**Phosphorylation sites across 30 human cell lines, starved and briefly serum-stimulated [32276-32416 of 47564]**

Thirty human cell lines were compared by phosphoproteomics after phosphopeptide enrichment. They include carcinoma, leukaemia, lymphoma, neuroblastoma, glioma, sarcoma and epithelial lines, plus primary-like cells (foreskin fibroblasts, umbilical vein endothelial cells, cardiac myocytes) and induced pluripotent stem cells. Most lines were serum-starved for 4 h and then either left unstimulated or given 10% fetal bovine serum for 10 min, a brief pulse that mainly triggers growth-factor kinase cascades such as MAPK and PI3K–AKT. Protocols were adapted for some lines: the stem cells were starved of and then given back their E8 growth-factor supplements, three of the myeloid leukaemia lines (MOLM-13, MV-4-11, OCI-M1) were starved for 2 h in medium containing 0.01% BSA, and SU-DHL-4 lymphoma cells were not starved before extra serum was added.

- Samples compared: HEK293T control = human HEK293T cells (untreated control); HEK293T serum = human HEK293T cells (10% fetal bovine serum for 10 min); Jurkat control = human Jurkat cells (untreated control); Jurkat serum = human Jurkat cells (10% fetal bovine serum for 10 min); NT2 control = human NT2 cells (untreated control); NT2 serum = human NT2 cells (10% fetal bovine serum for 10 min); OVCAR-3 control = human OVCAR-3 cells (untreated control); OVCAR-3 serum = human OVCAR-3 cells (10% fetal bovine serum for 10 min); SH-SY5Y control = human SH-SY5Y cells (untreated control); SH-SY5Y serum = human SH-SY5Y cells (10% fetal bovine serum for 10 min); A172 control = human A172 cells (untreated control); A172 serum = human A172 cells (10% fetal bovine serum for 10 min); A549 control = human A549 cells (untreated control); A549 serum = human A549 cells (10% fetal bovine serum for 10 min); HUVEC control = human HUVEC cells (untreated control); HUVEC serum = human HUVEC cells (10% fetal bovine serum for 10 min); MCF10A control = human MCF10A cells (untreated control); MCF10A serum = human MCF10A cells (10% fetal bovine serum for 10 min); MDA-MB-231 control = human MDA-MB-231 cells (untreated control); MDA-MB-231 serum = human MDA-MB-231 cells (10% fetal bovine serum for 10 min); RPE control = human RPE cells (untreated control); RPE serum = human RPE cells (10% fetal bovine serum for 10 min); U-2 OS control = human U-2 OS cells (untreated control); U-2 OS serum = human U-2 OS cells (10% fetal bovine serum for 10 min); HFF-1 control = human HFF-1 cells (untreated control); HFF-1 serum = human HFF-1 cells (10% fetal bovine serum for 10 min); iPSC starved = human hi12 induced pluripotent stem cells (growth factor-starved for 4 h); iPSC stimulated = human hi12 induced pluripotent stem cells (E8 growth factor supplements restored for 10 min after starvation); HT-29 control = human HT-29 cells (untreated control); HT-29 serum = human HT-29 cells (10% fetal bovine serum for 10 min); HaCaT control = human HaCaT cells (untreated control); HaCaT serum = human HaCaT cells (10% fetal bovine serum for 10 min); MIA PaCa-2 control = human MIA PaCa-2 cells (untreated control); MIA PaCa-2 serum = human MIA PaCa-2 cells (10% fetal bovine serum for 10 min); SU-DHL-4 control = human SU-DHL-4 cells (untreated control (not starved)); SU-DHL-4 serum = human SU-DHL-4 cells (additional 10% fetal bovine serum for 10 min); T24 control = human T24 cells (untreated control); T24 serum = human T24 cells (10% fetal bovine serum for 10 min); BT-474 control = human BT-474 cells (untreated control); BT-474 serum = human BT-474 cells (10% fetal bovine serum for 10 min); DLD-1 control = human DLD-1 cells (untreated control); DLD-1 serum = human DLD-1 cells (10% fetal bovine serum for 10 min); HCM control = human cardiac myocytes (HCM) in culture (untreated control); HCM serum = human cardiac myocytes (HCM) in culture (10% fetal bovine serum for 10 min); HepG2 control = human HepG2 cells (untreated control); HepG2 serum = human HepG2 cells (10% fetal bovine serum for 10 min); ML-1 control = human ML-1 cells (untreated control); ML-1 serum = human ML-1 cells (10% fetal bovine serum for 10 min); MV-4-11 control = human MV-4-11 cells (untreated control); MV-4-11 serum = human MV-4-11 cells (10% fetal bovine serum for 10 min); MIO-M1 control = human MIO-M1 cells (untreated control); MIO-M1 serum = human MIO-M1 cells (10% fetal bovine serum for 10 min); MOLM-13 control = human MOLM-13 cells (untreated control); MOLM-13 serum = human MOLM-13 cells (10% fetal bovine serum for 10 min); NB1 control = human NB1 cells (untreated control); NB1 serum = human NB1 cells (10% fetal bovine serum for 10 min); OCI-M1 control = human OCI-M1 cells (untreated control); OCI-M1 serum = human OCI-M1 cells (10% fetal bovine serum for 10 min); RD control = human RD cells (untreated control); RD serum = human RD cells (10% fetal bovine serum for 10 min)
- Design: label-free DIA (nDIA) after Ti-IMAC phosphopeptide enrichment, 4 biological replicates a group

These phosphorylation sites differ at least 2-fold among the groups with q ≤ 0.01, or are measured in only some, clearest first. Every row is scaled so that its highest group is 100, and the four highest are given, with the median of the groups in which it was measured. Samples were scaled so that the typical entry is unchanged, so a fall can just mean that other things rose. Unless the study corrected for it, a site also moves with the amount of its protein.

- Lipid droplet-regulating VLDL assembly factor AUP1 (AUP1 T371) [Q9Y679]	HaCaT serum (100), OVCAR-3 serum (93), U-2 OS serum (66), RD serum (65), median of 14 (34)
- Heat shock protein HSP 90-beta (HSP90AB1 T446) [P08238]	MIA PaCa-2 serum (100), MIA PaCa-2 control (<1)
- Microtubule-actin cross-linking factor 1, isoforms 1/2/3/4/5 (MACF1 S2488) [Q9UPN3]	HUVEC control (100), RD serum (98), RD control (89), HCM control (89), median of 10 (79)
- Serine/threonine-protein kinase ULK1 (ULK1 S405) [O75385]	Jurkat control (100), Jurkat serum (31), RPE serum (26), NB1 control (25), median of 24 (11)
- Protein unc-13 homolog D (UNC13D Y61) [Q70J99]	MV-4-11 serum (100), MV-4-11 control (73), MOLM-13 serum (17), MOLM-13 control (16), median of 6 (16)
- Plakophilin-3 (PKP3 T242) [Q9Y446]	HaCaT control (100), HaCaT serum (<1)
- Staphylococcal nuclease domain-containing protein 1 (SND1 S372) [Q7KZF4]	BT-474 serum (100), MCF10A serum (86), MCF10A control (81), BT-474 control (76), median of 10 (52)
- PAN2-PAN3 deadenylation complex catalytic subunit PAN2 (PAN2 S791) [Q504Q3]	OCI-M1 control (100), MOLM-13 control (60), MOLM-13 serum (54), Jurkat control (40), median of 12 (20)
- Adhesion G protein-coupled receptor A2 (ADGRA2 S966) [Q96PE1]	HFF-1 control (100), A172 control (46), HCM control (43), MV-4-11 control (40), median of 10 (38)
- Signal-induced proliferation-associated 1-like protein 3 (SIPA1L3 T1531) [O60292]	A172 serum (100), A549 serum (23), A549 control (15), BT-474 control (13), median of 12 (5)
- Protein YIPF6 (YIPF6 S29) [Q96EC8]	MCF10A control (100), iPSC stimulated (54), A172 control (47), MCF10A serum (46), median of 14 (22)
- Transgelin (TAGLN S166) [Q01995]	HCM control (100), HCM serum (92), HFF-1 control (22), HUVEC serum (6), median of 6 (6)
- RNA-binding protein 42 (RBM42 S135) [Q9BTD8]	SU-DHL-4 control (100), HaCaT control (91), HaCaT serum (91), SU-DHL-4 serum (79), median of 16 (18)
- Calmodulin-regulated spectrin-associated protein 2 (CAMSAP2 T1004) [Q08AD1]	NB1 serum (100), NB1 control (96), OVCAR-3 control (61), RD serum (53), median of 14 (26)
- Cytochrome b5 type B (CYB5B S2) [O43169]	SU-DHL-4 control (100), SU-DHL-4 serum (<1)
- Serine/threonine/tyrosine-interacting protein (STYX S201) [Q8WUJ0]	MV-4-11 control (100), MV-4-11 serum (92), HCM control (57), MOLM-13 control (56), median of 12 (11)
- Muscarinic acetylcholine receptor M3 (CHRM3 S286) [P20309]	OVCAR-3 control (100), OVCAR-3 serum (59), A172 serum (52), A172 control (37), median of 6 (37)
- Cyclic AMP-responsive element-binding protein 3-like protein 2 (CREB3L2 S228) [Q70SY1]	T24 serum (100), MDA-MB-231 serum (59), OVCAR-3 control (54), Jurkat control (50), median of 12 (25)
- Origin recognition complex subunit 3 (ORC3 S207) [Q9UBD5]	RD serum (100), iPSC starved (90), HEK293T control (82), RD control (82), median of 16 (48)
- Linker for activation of T-cells family member 2 (LAT2 S165) [Q9GZY6]	MOLM-13 control (100), MOLM-13 serum (91), MV-4-11 control (55), U-2 OS control (41), median of 10 (25)
- NK-tumor recognition protein (NKTR S1146) [P30414]	NT2 serum (100), NT2 control (100), HEK293T control (95), HT-29 serum (88), median of 60 (55)
- Kinase suppressor of Ras 2 (KSR2 T497) [Q6VAB6]	HUVEC control (100), HUVEC serum (95), ML-1 control (7), DLD-1 serum (6), median of 6 (6)
- Protein EFR3 homolog A (EFR3A S793) [Q14156]	HT-29 control (100), HT-29 serum (<1)
- 2-(3-amino-3-carboxypropyl)histidine synthase subunit 2 (DPH2 S446) [Q9BQC3]	iPSC starved (100), HEK293T control (89), HEK293T serum (62), HaCaT control (51), median of 32 (13)
- RecQ-like DNA helicase BLM (BLM T766) [P54132]	DLD-1 serum (100), DLD-1 control (93), NT2 control (37), HUVEC control (28), median of 8 (27)
- Zinc finger protein GLIS3 (GLIS3 S24) [Q8NEA6]	OVCAR-3 control (100), OVCAR-3 serum (65), A549 serum (19), A549 control (18), median of 6 (18)
- Regulating synaptic membrane exocytosis protein 1 (RIMS1 S512) [Q86UR5]	OVCAR-3 serum (100), OVCAR-3 control (91), T24 control (85), RPE serum (61), median of 12 (32)
- Ras GTPase-activating protein 3 (RASA3 S827) [Q14644]	HT-29 control (100), HT-29 serum (54), T24 serum (48), T24 control (23), median of 8 (11)
- RanBP-type and C3HC4-type zinc finger-containing protein 1 (RBCK1 S272) [Q9BYM8]	ML-1 control (100), HUVEC control (45), HUVEC serum (2), ML-1 serum (1)
- Forkhead box protein N3 (FOXN3 S85) [O00409]	iPSC stimulated (100), iPSC starved (61), U-2 OS control (46), NT2 serum (41), median of 10 (11)
- Multiple PDZ domain protein (MPDZ S488) [O75970]	iPSC stimulated (100), T24 control (80), NT2 serum (80), NT2 control (72), median of 14 (35)
- E3 ubiquitin-protein ligase TRIM41 (TRIM41 S573) [Q8WV44]	HEK293T control (100), A172 serum (28), HEK293T serum (21), ML-1 control (12), median of 18 (5)
- Synergin gamma (SYNRG S855) [Q9UMZ2]	BT-474 control (100), BT-474 serum (38), NB1 control (13), U-2 OS control (3), median of 6 (3)
- Histone chaperone ASF1A (ASF1A S192) [Q9Y294]	U-2 OS serum (100), iPSC stimulated (95), OCI-M1 control (66), U-2 OS control (58), median of 16 (20)
- TRAF2 and NCK-interacting protein kinase (TNIK S938) [Q9UKE5]	RD serum (100), iPSC starved (86), RD control (77), iPSC stimulated (54), median of 14 (27)
- Mis18-binding protein 1 (MIS18BP1 T698) [Q6P0N0]	MOLM-13 serum (100), MOLM-13 control (79), OCI-M1 control (19), OCI-M1 serum (6), median of 6 (6)
- Ankyrin repeat domain-containing protein 40 (ANKRD40 S194) [Q6AI12]	RD control (100), Jurkat control (88), RD serum (80), DLD-1 control (71), median of 16 (39)
- Microtubule-associated serine/threonine-protein kinase 2 (MAST2 S1358) [Q6P0Q8]	HUVEC control (100), A549 control (96), A549 serum (66), DLD-1 serum (30), median of 6 (30)
- LIM domain-containing protein 1 (LIMD1 S233) [Q9UGP4]	HEK293T control (100), HCM control (89), BT-474 control (60), HCM serum (52), median of 12 (17)
- tRNA endonuclease ANKZF1 (ANKZF1 S2) [Q9H8Y5]	MDA-MB-231 serum (100), HaCaT control (88), MDA-MB-231 control (88), HaCaT serum (58), median of 16 (31)
- Large ribosomal subunit protein uL30 (RPL7 T170) [P18124]	MOLM-13 serum (100), MOLM-13 control (67), MV-4-11 serum (2), MV-4-11 control (<1)
- Protein KIBRA (WWC1 S988) [Q8IX03]	BT-474 control (100), BT-474 serum (93), MCF10A serum (4), MCF10A control (<1)
- SWI/SNF complex subunit SMARCC2 (SMARCC2 S841) [Q8TAQ2]	SU-DHL-4 control (100), SU-DHL-4 serum (92), OVCAR-3 serum (23), SH-SY5Y control (16), median of 12 (13)
- Voltage-dependent N-type calcium channel subunit alpha-1B (CACNA1B S2016) [Q00975]	NB1 control (100), NB1 serum (65), SH-SY5Y serum (2), SH-SY5Y control (<1)
- Probable E3 ubiquitin-protein ligase DTX2 (DTX2 T219) [Q86UW9]	T24 control (100), U-2 OS control (66), MDA-MB-231 control (36), U-2 OS serum (16), median of 10 (5)
- Osteopontin (SPP1 S308) [P10451]	NB1 serum (100), NB1 control (82), SH-SY5Y serum (16), ML-1 serum (13), median of 10 (6)
- Phosphatidylinositol 4-kinase beta (PI4KB S425) [Q9UBF8]	OVCAR-3 serum (100), DLD-1 serum (13), MDA-MB-231 serum (10), MDA-MB-231 control (8), median of 8 (2)
- LIM domain only protein 7 (LMO7 S1044) [Q8WWI1]	MDA-MB-231 control (100), MDA-MB-231 serum (94), A172 control (47), RD control (41), median of 14 (33)
- CLOCK-interacting pacemaker (CIPC S239) [Q9C0C6]	Jurkat control (100), Jurkat serum (73), SU-DHL-4 control (47), OCI-M1 serum (34), median of 14 (22)
- Forkhead box protein J3 (FOXJ3 S94) [Q9UPW0]	MV-4-11 serum (100), MV-4-11 control (92), Jurkat serum (91), Jurkat control (49), median of 10 (20)
- Cytosolic carboxypeptidase-like protein 5 (AGBL5 S539) [Q8NDL9]	Jurkat control (100), Jurkat serum (89), HEK293T control (43), HT-29 serum (30), median of 18 (20)
- Specifically androgen-regulated gene protein (SARG T227) [Q9BW04]	HaCaT control (100), MCF10A control (79), HaCaT serum (68), DLD-1 serum (48), median of 10 (21)
- Tight junction protein 1 (TJP1 T379) [Q07157]	NT2 control (100), iPSC stimulated (88), iPSC starved (68), HaCaT serum (61), median of 20 (12)
- Caskin-2 (CASKIN2 T1136) [Q8WXE0]	HUVEC control (100), HUVEC serum (58), RPE control (20), RPE serum (1)
- Adenomatous polyposis coli protein (APC S1038) [P25054]	OVCAR-3 serum (100), iPSC stimulated (92), OVCAR-3 control (84), DLD-1 control (59), median of 22 (28)
- Probable helicase senataxin (SETX S956) [Q7Z333]	HaCaT serum (100), NT2 serum (98), SU-DHL-4 serum (97), BT-474 control (96), median of 36 (57)
- Trans-Golgi network integral membrane protein 2 (TGOLN2 S351) [O43493]	HepG2 control (100), HCM control (84), HepG2 serum (76), HCM serum (72), median of 10 (19)
- Zinc finger CCCH-type antiviral protein 1 (ZC3HAV1 T403) [Q7Z2W4]	HFF-1 serum (100), OVCAR-3 serum (95), HCM serum (59), RD control (54), median of 10 (33)
- A-kinase anchor protein 11 (AKAP11 S239) [Q9UKA4]	HFF-1 control (100), RPE control (69), HEK293T control (16), HEK293T serum (9), median of 6 (9)
- Fanconi anemia group D2 protein (FANCD2 S330) [Q9BXW9]	Jurkat serum (100), HEK293T serum (74), iPSC stimulated (67), iPSC starved (66), median of 14 (37)
- Peptidyl-prolyl cis-trans isomerase FKBP4 (FKBP4 S321) [Q02790]	U-2 OS control (100), SU-DHL-4 control (63), MV-4-11 serum (41), Jurkat serum (23), median of 26 (9)
- Transmembrane protein 163 (TMEM163 S57) [Q8TC26]	NT2 serum (100), NT2 control (47), RPE control (12), RPE serum (10), median of 6 (10)
- Ephrin-B2 (EFNB2 S287) [P52799]	SH-SY5Y control (100), OVCAR-3 control (83), SH-SY5Y serum (40), OVCAR-3 serum (34), median of 14 (22)
- Zinc finger protein 281 (ZNF281 T284) [Q9Y2X9]	DLD-1 control (100), MIO-M1 control (71), MIO-M1 serum (61), OCI-M1 control (38), median of 10 (23)
- Protein ITPRID2 (ITPRID2 T280) [P28290]	U-2 OS control (100), MDA-MB-231 control (81), HT-29 control (37), U-2 OS serum (29), median of 28 (7)
- Protein unc-79 homolog (UNC79 S1501) [Q9P2D8]	NB1 control (100), NB1 serum (78), SH-SY5Y serum (2), SH-SY5Y control (2)
- Solute carrier family 38 member 10 (SLC38A10 S806) [Q9HBR0]	HepG2 serum (100), HepG2 control (94), A172 control (17), A172 serum (14), median of 6 (14)
- PR domain zinc finger protein 1 (PRDM1 S288) [O75626]	ML-1 control (100), ML-1 serum (96), MDA-MB-231 serum (29), HT-29 control (6), median of 8 (5)
- Brefeldin A-inhibited guanine nucleotide-exchange protein 1 (ARFGEF1 T1564) [Q9Y6D6]	A549 serum (100), A549 control (99), Jurkat control (7), Jurkat serum (2)
- Nesprin-4 (SYNE4 S331) [Q8N205]	HT-29 control (100), HT-29 serum (96), iPSC starved (30), iPSC stimulated (26), median of 10 (18)
- Protein transport protein Sec16A (SEC16A T545) [O15027]	HUVEC control (100), MDA-MB-231 control (66), MDA-MB-231 serum (60), NT2 control (10), median of 16 (7)
- Talin-1 (TLN1 S458) [Q9Y490]	HFF-1 serum (100), HCM control (89), HFF-1 control (32), OCI-M1 control (7), median of 10 (6)
- Target of rapamycin complex 2 subunit MAPKAP1 (MAPKAP1 S290) [Q9BPZ7]	OVCAR-3 control (100), OVCAR-3 serum (55), ML-1 serum (53), HFF-1 serum (50), median of 20 (20)
- Stress-70 protein, mitochondrial (HSPA9 Y196) [P38646]	MCF10A control (100), ML-1 control (64), HEK293T control (54), MIA PaCa-2 control (54), median of 44 (22)
- Mitogen-activated protein kinase kinase kinase 2 (MAP3K2 S159) [Q9Y2U5]	HCM serum (100), HCM control (75), HT-29 control (37), BT-474 control (14), median of 6 (14)
- Nuclear autoantigenic sperm protein (NASP S321) [P49321]	NT2 control (100), HaCaT control (89), T24 serum (82), T24 control (78), median of 14 (45)
- PDZ and LIM domain protein 2 (PDLIM2 S154) [Q96JY6]	OVCAR-3 control (100), OVCAR-3 serum (72), HCM control (61), U-2 OS control (60), median of 10 (48)
- Cyclin-L1 (CCNL1 S166) [Q9UK58]	SU-DHL-4 control (100), SU-DHL-4 serum (53), HepG2 control (48), DLD-1 serum (37), median of 20 (10)
- Kinetochore-associated protein DSN1 homolog (DSN1 S350) [Q9H410]	U-2 OS control (100), U-2 OS serum (83), MIO-M1 control (48), OCI-M1 serum (39), median of 8 (31)
- Proline-rich transmembrane protein 3 (PRRT3 S747) [Q5FWE3]	OVCAR-3 control (100), RPE control (70), RD control (52), OVCAR-3 serum (46), median of 10 (24)
- Cytoplasmic dynein 1 heavy chain 1 (DYNC1H1 S1175) [Q14204]	RPE control (100), SU-DHL-4 control (73), SU-DHL-4 serum (50), HFF-1 control (47), median of 16 (23)
- Palmitoyltransferase ZDHHC5 (ZDHHC5 S372) [Q9C0B5]	NB1 serum (100), T24 control (79), MDA-MB-231 control (63), T24 serum (39), median of 6 (39)
- Rho guanine nucleotide exchange factor TIAM2 (TIAM2 T357) [Q8IVF5]	RD serum (100), RD control (98), MIO-M1 control (77), U-2 OS control (71), median of 22 (27)
- Apoptosis-inducing factor 1, mitochondrial (AIFM1 S292) [O95831]	HepG2 control (100), HepG2 serum (84), SH-SY5Y serum (32), OCI-M1 serum (31), median of 22 (20)
- Heterogeneous nuclear ribonucleoprotein L (HNRNPL T98) [P14866]	SU-DHL-4 serum (100), SU-DHL-4 control (90), MOLM-13 control (45), MV-4-11 control (45), median of 14 (31)
- Cyclin-dependent kinase 12 (CDK12 S651) [Q9NYV4]	MOLM-13 control (100), SU-DHL-4 control (92), MOLM-13 serum (90), SU-DHL-4 serum (<1)
- Histone-lysine N-methyltransferase 2C (KMT2C S1225) [Q8NEZ4]	MV-4-11 serum (100), MOLM-13 serum (56), MOLM-13 control (30), RD serum (29), median of 18 (12)
- Histone deacetylase 5 (HDAC5 S469) [Q9UQL6]	HaCaT control (100), HT-29 serum (89), HT-29 control (72), MV-4-11 control (20), median of 12 (12)
- G-protein coupled receptor 176 (GPR176 T247) [Q14439]	HCM serum (100), HCM control (87), MIO-M1 control (56), MIO-M1 serum (36), median of 10 (18)
- G protein-regulated inducer of neurite outgrowth 1 (GPRIN1 S165) [Q7Z2K8]	SH-SY5Y control (100), NB1 control (63), MIA PaCa-2 control (54), NB1 serum (50), median of 10 (45)
- Adenomatous polyposis coli protein (APC S1906) [P25054]	OVCAR-3 serum (100), OVCAR-3 control (61), U-2 OS control (43), OCI-M1 serum (38), median of 12 (24)
- Hepatocyte growth factor-regulated tyrosine kinase substrate (HGS Y132) [O14964]	NB1 serum (100), NB1 control (98), HCM control (64), HCM serum (63), median of 8 (48)
- Transmembrane protein 200A (TMEM200A S284) [Q86VY9]	DLD-1 control (100), DLD-1 serum (76), HCM control (15), HCM serum (4)
- Pleckstrin homology domain-containing family G member 1 (PLEKHG1 S492) [Q9ULL1]	SU-DHL-4 control (100), HEK293T control (88), HEK293T serum (77), NT2 control (59), median of 6 (59)
- Myb-related protein B (MYBL2 T520) [P10244]	SH-SY5Y control (100), NB1 control (86), OVCAR-3 control (55), U-2 OS control (53), median of 20 (27)
- Serine/arginine-rich splicing factor 8 (SRSF8 S273) [Q9BRL6]	SU-DHL-4 control (100), Jurkat control (94), SH-SY5Y control (93), SU-DHL-4 serum (81), median of 18 (43)
- Histone demethylase UTY (UTY S796) [O14607]	SU-DHL-4 control (100), SU-DHL-4 serum (74), iPSC stimulated (7), iPSC starved (2)
- Cbp/p300-interacting transactivator 1 (CITED1 S16) [Q99966]	NB1 control (100), HEK293T control (90), NB1 serum (70), HEK293T serum (63), median of 12 (27)
- Heat shock 70 kDa protein 4 (HSPA4 S647) [P34932]	MIA PaCa-2 serum (100), MCF10A control (100), MCF10A serum (87), MIA PaCa-2 control (74), median of 60 (40)
- Chromobox protein homolog 3 (CBX3 S145) [Q13185]	MOLM-13 control (100), MOLM-13 serum (98), OCI-M1 serum (54), SU-DHL-4 serum (53), median of 8 (49)
- Tyrosine-protein phosphatase non-receptor type 13 (PTPN13 S348) [Q12923]	MCF10A serum (100), ML-1 control (91), U-2 OS serum (75), ML-1 serum (67), median of 12 (33)
- Epithelial splicing regulatory protein 2 (ESRP2 T2) [Q9H6T0]	DLD-1 control (100), DLD-1 serum (73), HaCaT control (69), HT-29 control (62), median of 12 (55)
- Protein TESPA1 (TESPA1 S467) [A2RU30]	OCI-M1 serum (100), OCI-M1 control (97), SU-DHL-4 control (16), SU-DHL-4 serum (14), median of 6 (14)
- E1A-binding protein p400 (EP400 S321) [Q96L91]	HT-29 control (100), MIA PaCa-2 serum (97), HT-29 serum (96), A549 serum (84), median of 60 (55)
- Phospholipid transfer protein C2CD2L (C2CD2L S613) [O14523]	Jurkat serum (100), MV-4-11 serum (89), Jurkat control (80), MV-4-11 control (65), median of 16 (22)
- DNA polymerase zeta catalytic subunit (REV3L S1123) [O60673]	Jurkat control (100), HaCaT control (48), HaCaT serum (23), Jurkat serum (<1)
- Serine/threonine-protein kinase N2 (PKN2 S631) [Q16513]	A172 serum (100), RD control (66), ML-1 serum (59), Jurkat control (50), median of 24 (25)
- Nuclear pore complex protein Nup160 (NUP160 Y1151) [Q12769]	MIA PaCa-2 serum (100), SU-DHL-4 serum (81), SU-DHL-4 control (74), MIA PaCa-2 control (64), median of 14 (22)
- Spectrin alpha chain, non-erythrocytic 1 (SPTAN1 S940) [Q13813]	HCM control (100), HCM serum (92), DLD-1 control (74), RD control (66), median of 12 (47)
- ATPase WRNIP1 (WRNIP1 T250) [Q96S55]	MOLM-13 serum (100), SU-DHL-4 control (97), MOLM-13 control (85), SU-DHL-4 serum (70), median of 10 (48)
- Non-histone chromosomal protein HMG-14 (HMGN1 S8) [P05114]	SU-DHL-4 control (100), SU-DHL-4 serum (80), OVCAR-3 control (34), HEK293T control (33), median of 10 (12)
- POC1 centriolar protein homolog B (POC1B S398) [Q8TC44]	SU-DHL-4 serum (100), SU-DHL-4 control (94), ML-1 control (15), MOLM-13 control (8), median of 6 (8)
- APC membrane recruitment protein 1 (AMER1 T250) [Q5JTC6]	HEK293T control (100), SH-SY5Y serum (97), OVCAR-3 serum (55), Jurkat control (38), median of 10 (20)
- Interferon regulatory factor 2-binding protein 2 (IRF2BP2 T197) [Q7Z5L9]	HepG2 control (100), NB1 control (26), HepG2 serum (24), ML-1 control (19), median of 10 (13)
- Neuroblast differentiation-associated protein AHNAK (AHNAK S5886) [Q09666]	U-2 OS serum (100), MIO-M1 control (95), MIO-M1 serum (78), U-2 OS control (2)
- Fermitin family homolog 3 (FERMT3 S535) [Q86UX7]	OCI-M1 serum (100), SU-DHL-4 control (81), OCI-M1 control (73), SU-DHL-4 serum (50), median of 8 (42)
- Uncharacterized protein KIAA0930 (KIAA0930 S287) [Q6ICG6]	MV-4-11 control (100), HFF-1 control (87), HFF-1 serum (53), ML-1 serum (47), median of 16 (18)
- DNA-directed RNA polymerase II subunit RPB1 (POLR2A S374) [P24928]	OCI-M1 control (100), OCI-M1 serum (99), HT-29 control (93), HT-29 serum (56), median of 26 (23)
- WD repeat-containing protein 62 (WDR62 S1101) [O43379]	iPSC starved (100), iPSC stimulated (74), OVCAR-3 control (52), U-2 OS control (31), median of 14 (19)
- Lysine-specific histone demethylase 2 (KDM1B S247) [Q8NB78]	MOLM-13 control (100), MOLM-13 serum (85), MIO-M1 control (70), DLD-1 control (69), median of 60 (47)
- Putative protein FAM220BP (FAM220BP T218) [B1ANY3]	MOLM-13 control (100), OCI-M1 control (44), SU-DHL-4 control (43), SU-DHL-4 serum (37), median of 16 (22)
- Heterogeneous nuclear ribonucleoprotein D-like (HNRNPDL S241) [O14979]	SU-DHL-4 serum (100), SU-DHL-4 control (100), BT-474 control (92), BT-474 serum (91), median of 60 (48)
- Protein FAM124A (FAM124A S432) [Q86V42]	iPSC stimulated (100), iPSC starved (85), NT2 control (66), NT2 serum (58), median of 14 (35)
- Zinc finger BED domain-containing protein 4 (ZBED4 S624) [O75132]	Jurkat serum (100), Jurkat control (97), SH-SY5Y control (95), SH-SY5Y serum (90), median of 52 (26)
- Copper chaperone for superoxide dismutase (CCS S80) [O14618]	HCM serum (100), HCM control (39), T24 serum (30), HFF-1 serum (20), median of 12 (6)
- Microtubule-associated protein 10 (MAP10 S646) [Q9P2G4]	MV-4-11 control (100), MV-4-11 serum (75), SH-SY5Y serum (34), SH-SY5Y control (27), median of 6 (27)
- Retrotransposon-derived protein PEG10 (PEG10 T572) [Q86TG7]	HepG2 serum (100), HepG2 control (71), SU-DHL-4 control (2), SU-DHL-4 serum (<1)
- Phosphatidylinositol-binding clathrin assembly protein (PICALM S308) [Q13492]	RPE serum (100), HEK293T serum (90), MCF10A serum (79), MV-4-11 control (51), median of 14 (11)
- Arf-GAP with SH3 domain, ANK repeat and PH domain-containing protein 2 (ASAP2 T845) [O43150]	BT-474 serum (100), HT-29 control (99), HCM control (84), HaCaT control (80), median of 16 (28)
- Lck-interacting transmembrane adapter 1 (LIME1 Y254) [Q9H400]	HT-29 control (100), HT-29 serum (69), A172 control (4), A172 serum (3)
- Annexin A1 (ANXA1 S34) [P04083]	ML-1 serum (100), ML-1 control (78), HaCaT control (68), A549 serum (67), median of 12 (36)
- Centrosomal protein of 44 kDa (CEP44 S161) [Q9C0F1]	HaCaT control (100), SU-DHL-4 serum (88), SU-DHL-4 control (85), HaCaT serum (82), median of 8 (55)
- Filamin-C (FLNC S2623) [Q14315]	MIO-M1 serum (100), HCM serum (89), ML-1 serum (63), MIO-M1 control (37), median of 6 (37)
- Nucleolar and coiled-body phosphoprotein 1 (NOLC1 S623) [Q14978]	HaCaT control (100), HEK293T control (85), OVCAR-3 control (65), Jurkat control (65), median of 30 (27)
- Protein ENL (MLLT1 S292) [Q03111]	SU-DHL-4 control (100), HaCaT control (67), HaCaT serum (58), SU-DHL-4 serum (32), median of 14 (10)
- Nucleolar protein 58 (NOP58 S440) [Q9Y2X3]	OVCAR-3 serum (100), OVCAR-3 control (94), Jurkat control (65), Jurkat serum (51), median of 14 (22)
- Aryl hydrocarbon receptor repressor (AHRR S458) [A9YTQ3]	HFF-1 serum (100), HFF-1 control (38), HCM serum (19), HCM control (14), median of 12 (3)
- Homeobox protein HMX2 (HMX2 S130) [A2RU54]	MV-4-11 serum (100), MV-4-11 control (93), MOLM-13 serum (13), MOLM-13 control (11), median of 8 (5)
- Mitochondrial inner membrane m-AAA protease component AFG3L2 (AFG3L2 S674) [Q9Y4W6]	HT-29 serum (100), HT-29 control (74), BT-474 control (46), BT-474 serum (24), median of 6 (24)
- Breast cancer type 2 susceptibility protein (BRCA2 Y71) [P51587]	SU-DHL-4 serum (100), Jurkat control (72), MOLM-13 control (52), MDA-MB-231 serum (45), median of 14 (15)
- Coiled-coil domain-containing protein 138 (CCDC138 S469) [Q96M89]	HEK293T control (100), HEK293T serum (86), iPSC stimulated (70), iPSC starved (66), median of 38 (23)